Positive-mode lipid profile of rat supraspinatus muscle over 60 days after rotator cuff tear

Rats had the supraspinatus tendon torn on both shoulders, and the left and right supraspinatus muscles were collected at the time of surgery (day 0, uninjured baseline) or at 10, 30 or 60 days afterwards. A detached rotator cuff muscle atrophies and gradually accumulates fat, a feature that predicts poor repair outcomes in patients. Lipids were measured by reversed-phase LC-MS in positive ion mode, which captures triglycerides, diglycerides, cholesteryl esters, phosphatidylcholines and sphingomyelins.

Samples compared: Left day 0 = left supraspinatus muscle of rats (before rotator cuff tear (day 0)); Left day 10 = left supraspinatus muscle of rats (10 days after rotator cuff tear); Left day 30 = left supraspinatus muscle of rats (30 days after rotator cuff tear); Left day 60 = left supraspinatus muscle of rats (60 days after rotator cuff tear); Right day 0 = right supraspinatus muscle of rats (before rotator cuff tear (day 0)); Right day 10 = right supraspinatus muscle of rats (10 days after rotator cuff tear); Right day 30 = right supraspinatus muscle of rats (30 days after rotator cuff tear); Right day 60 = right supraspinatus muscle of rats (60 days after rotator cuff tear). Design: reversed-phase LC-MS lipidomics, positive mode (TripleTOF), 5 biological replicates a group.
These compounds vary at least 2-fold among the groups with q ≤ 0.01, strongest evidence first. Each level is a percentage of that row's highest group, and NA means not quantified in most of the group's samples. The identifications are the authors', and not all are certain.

Metabolite,Left day 0,Left day 10,Left day 30,Left day 60,Right day 0,Right day 10,Right day 30,Right day 60
TG 40:1,<1,11,26,59,1,6,14,100
TG 42:1,2,21,32,81,5,11,33,100
TG 42:2,2,11,17,56,2,7,25,100
TG 62:14,3,26,26,100,3,32,46,97
TG 58:11,1,21,22,100,4,12,35,94
TG 46:3,1,23,21,76,4,12,41,100
TG 44:2,3,18,21,95,4,14,40,100
TG 52:7,1,19,20,88,6,19,39,100
TG 44:1,7,37,49,100,7,22,47,95
TG 60:12,5,39,41,100,6,34,53,96
TG 60:13,2,18,15,100,2,14,27,85
CE 20:3,34,43,32,4,20,100,28,7
TG 54:8,2,29,26,100,8,23,46,94
TG 46:2,5,42,56,88,15,31,53,100
TG 60:11,9,56,56,100,15,42,61,92
CE 22:4,24,71,26,4,28,100,23,4
TG 54:9,3,63,53,86,12,34,93,100
TG 62:13,6,32,24,100,10,25,39,84
TG 48:3,6,33,39,80,11,22,49,100
TG 58:10,5,40,38,100,11,36,57,84
TG 56:1,3,18,13,100,5,16,25,71
TG 42:0,12,41,46,100,17,23,48,95
TG 50:5,4,32,30,95,12,25,63,100
TG 56:9,4,37,28,100,10,29,49,86
TG 62:8,5,43,47,63,12,45,70,100
TG 59:2,2,24,23,70,13,23,42,100
TG 54:1,5,25,19,100,11,20,35,94
TG 56:2,5,31,18,88,11,19,28,100
PC 39:6,100,48,28,37,83,57,16,35
PE 40:6,100,36,20,37,87,33,16,29
CE 20:4,100,72,46,14,69,65,27,8
TG 48:2,14,58,50,100,25,53,68,88
PC 40:8,100,42,26,25,73,42,18,36
TG 62:11,27,68,59,100,17,53,57,94
PC 40:7,100,63,34,31,85,60,29,32
TG 58:3,3,28,18,78,10,14,26,100
TG 49:4,9,48,46,100,15,40,61,99
TG 58:9,14,59,59,100,25,57,70,100
CE 18:1,18,74,49,22,19,100,47,19
PC 44:6,100,20,14,32,49,16,8,7
TG 62:7,11,44,27,94,17,24,47,100
TG 46:1,19,55,47,86,19,42,48,100
TG 51:0,100,59,50,18,100,90,27,11
TG 62:12,14,41,48,100,18,43,51,88
PC 42:10,100,44,29,21,71,35,19,28
CE 20:2,22,56,28,6,13,100,26,13
TG 52:6,8,33,30,100,15,24,46,86
PC 40:5,100,48,38,33,96,64,32,34
PC 44:12,100,55,20,32,64,43,15,41
DG 39:0,31,44,35,66,18,21,13,100
TG 48:1,24,65,66,86,29,48,64,100
PC 42:9,100,39,30,26,74,31,22,27
PC 39:5,100,50,42,34,76,47,25,34
TG 49:3,22,76,69,100,35,65,71,95
TG 50:4,10,54,37,88,21,32,78,100
PC 42:8,100,43,37,33,62,47,20,34
PC 40:6,100,74,23,48,99,76,22,53
TG 60:10,19,83,91,100,33,72,89,91
PC 32:1,24,65,75,30,24,57,100,30
PC 42:11,100,63,28,38,93,43,21,37
TG 58:5,10,56,48,84,33,47,68,100
PC 37:6,100,60,29,33,73,65,24,36
PE 34:3,34,31,79,29,31,28,100,43
TG 54:2,14,69,63,92,33,51,70,100
TG 56:8,14,55,49,100,19,46,71,86
PC 39:7,100,56,35,36,56,66,29,36
PE 40:8,100,33,31,42,96,35,26,40
TG 58:4,10,51,33,86,18,38,50,100
DG 40:6,72,37,58,30,100,46,48,25
TG 53:1,19,49,38,87,29,44,51,100
PE P-40:5,100,64,49,40,88,73,48,34
PC 37:4,100,53,47,39,82,53,36,37
PE P-34:2,100,62,57,38,93,73,48,35
TG 52:1,22,76,73,100,37,66,66,81
TG 51:6,13,62,56,94,34,57,56,100
TG 57:9,20,30,22,99,13,27,49,100
PE 36:5,50,43,100,36,33,52,97,45
SM 37:1,100,71,52,41,86,62,36,34
PE 41:6,100,49,41,32,85,60,21,45
DG 32:0,100,33,56,56,80,28,50,50
SM 38:4,94,59,32,41,100,45,25,27
PE 38:2,100,44,45,48,98,44,37,53
CE 18:2,57,56,46,20,45,100,50,19
PE P-40:6,100,97,45,42,94,84,32,35
TG 53:2,20,59,43,83,29,49,65,100
DG 34:0,100,32,42,50,83,44,35,31
TG 58:8,30,79,82,100,44,77,96,99
DG 40:8,100,57,41,36,73,70,41,29
TG 56:3,14,48,40,80,24,35,46,100
TG 60:6,15,53,50,81,31,48,72,100
TG 52:0,17,66,43,100,27,58,61,63
TG 56:7,24,73,71,87,34,68,78,100
TG 60:7,20,58,76,100,32,43,75,91
LPE 22:6,100,40,26,36,74,55,21,28
PC 41:1,18,34,36,100,46,31,25,76
PC 17:0,100,58,51,29,83,64,36,34
TG 57:8,30,48,50,81,21,51,60,100
SM 36:0,100,62,45,45,87,54,32,39
TG 55:6,24,79,77,92,100,74,63,88
DG 32:1,64,38,94,59,52,43,100,54
DG 37:0,21,20,42,39,17,28,30,100
TG 55:1,24,44,31,86,19,35,52,100
PE P-34:0,100,72,50,42,86,81,40,41
TG 60:9,28,77,84,100,30,80,80,92
TG 51:1,30,82,68,99,50,75,92,100
PC 40:9,100,63,33,39,92,65,39,39
TG 54:0,25,43,26,100,21,38,37,88
PC 18:0,24,74,99,62,43,70,100,79
LPE 22:5,100,25,30,29,45,24,26,22
MG 17:0,100,55,48,44,82,57,39,36
SM 41:4,60,88,54,32,49,100,45,42
PE 42:10,100,68,48,52,69,57,25,52
PE 40:5,100,46,45,52,99,48,42,55
PE 32:1,36,36,70,44,41,34,100,38
TG 62:10,23,85,73,100,33,72,86,97
TG 53:0,22,68,47,100,31,52,58,81
SM 36:1,100,47,45,53,92,47,34,44
PE 34:1,65,60,80,44,58,61,100,43
PE 38:5,100,49,79,57,91,45,99,66
TG 58:6,30,72,71,88,48,76,94,100
PC 32:2,40,96,63,31,35,100,68,35
PE P-38:6,100,62,56,54,77,73,41,47
PS 40:6,100,69,39,61,72,74,31,48
PE 32:2,30,41,92,33,36,49,100,48
TG 55:2,23,45,32,100,22,38,49,100
PC 38:8,91,93,77,44,100,89,62,42
PE 36:3,71,41,100,50,60,39,90,55
PE 34:0,100,62,59,45,80,73,46,41
DG 40:5,100,40,53,42,75,43,50,42
TG 52:5,23,68,57,97,44,50,87,100
TG 60:8,27,83,74,83,55,62,81,100
PC 39:4,100,59,58,40,75,56,52,54
SM 35:0,74,71,48,39,46,100,46,28
DG 33:0,100,39,50,66,80,44,41,57
TG 56:4,22,63,53,92,36,51,77,100
TG 56:6,35,92,100,94,51,87,98,100
PC 40:10,100,54,49,37,82,65,40,46
MG 22:5,100,32,69,45,93,38,50,61
DG 36:4,88,49,60,37,100,43,49,28
PE 38:1,100,45,66,41,90,71,51,46
PC 34:4,89,97,75,38,71,100,74,45
PE 39:6,100,45,46,47,76,50,34,49
TG 52:4,100,66,63,41,97,83,47,52
LPC 16:1,54,76,79,37,30,70,100,37
TG 51:2,39,85,73,100,54,83,96,95
PE P-32:1,44,44,70,44,31,35,100,40
DG 40:7,100,82,65,44,81,83,56,42
TG 50:3,39,83,94,94,42,76,84,100
PC 31:1,73,94,80,39,58,100,95,41
SM 37:2,90,77,52,53,64,100,60,37
TG 52:3,97,81,54,38,100,94,40,43
PC 41:4,71,100,34,54,50,99,32,45
PE 42:7,100,84,49,48,72,78,45,53
PC 41:6,100,78,49,56,77,63,41,63
PE 34:2,87,48,81,60,77,47,100,73
DG 30:1,51,46,64,55,41,37,100,39
TG 58:7,42,82,91,96,48,74,95,100
PE 38:6,100,41,74,49,75,43,82,57
PC 34:5,55,75,62,36,67,100,67,39
SM 36:2,100,81,53,73,89,71,45,59
DG 35:3,81,88,88,68,93,38,100,71
PC 30:1,43,91,76,36,43,100,89,50
TG 54:3,38,78,63,90,78,85,86,100
PE 40:4,100,65,70,40,91,78,56,46
DG 36:1,100,44,61,61,78,42,57,52
DG 36:0,100,57,62,56,81,42,55,53
PE P-36:1,97,100,58,47,65,78,43,38
PC 41:5,100,60,45,65,94,63,39,65
PC 34:3,56,94,75,46,44,91,100,51
PE P-36:5,60,98,96,84,40,97,68,100
SM 42:2,48,60,100,64,66,65,88,66
PC 42:7,99,78,68,56,69,100,47,65
DG 35:1,100,42,75,64,72,48,82,68
LPC 22:6,100,94,43,46,98,85,40,45
PC 19:2,83,100,56,42,86,99,51,43
DG 35:2,82,51,85,65,91,43,100,63
DG 38:2,100,47,81,57,86,43,97,54
DG 36:3,97,59,82,44,100,61,83,52
DG 32:2,89,48,84,52,63,43,100,51
DG 33:1,100,46,96,73,63,44,87,59
LPE 18:2,98,45,84,51,100,46,78,57

Many triglycerides, including short, odd-chain and highly unsaturated species, rise after the tear and peak at day 60 on both sides. This matches the fatty infiltration known to follow rotator cuff tears. Some of this fat may lie between muscle fibres or at the muscle surface rather than inside them. In contrast, cholesteryl arachidonate (CE 20:4) and polyunsaturated phospholipids such as PC 39:6 and PE 40:6 are highest in uninjured muscle and fall afterwards.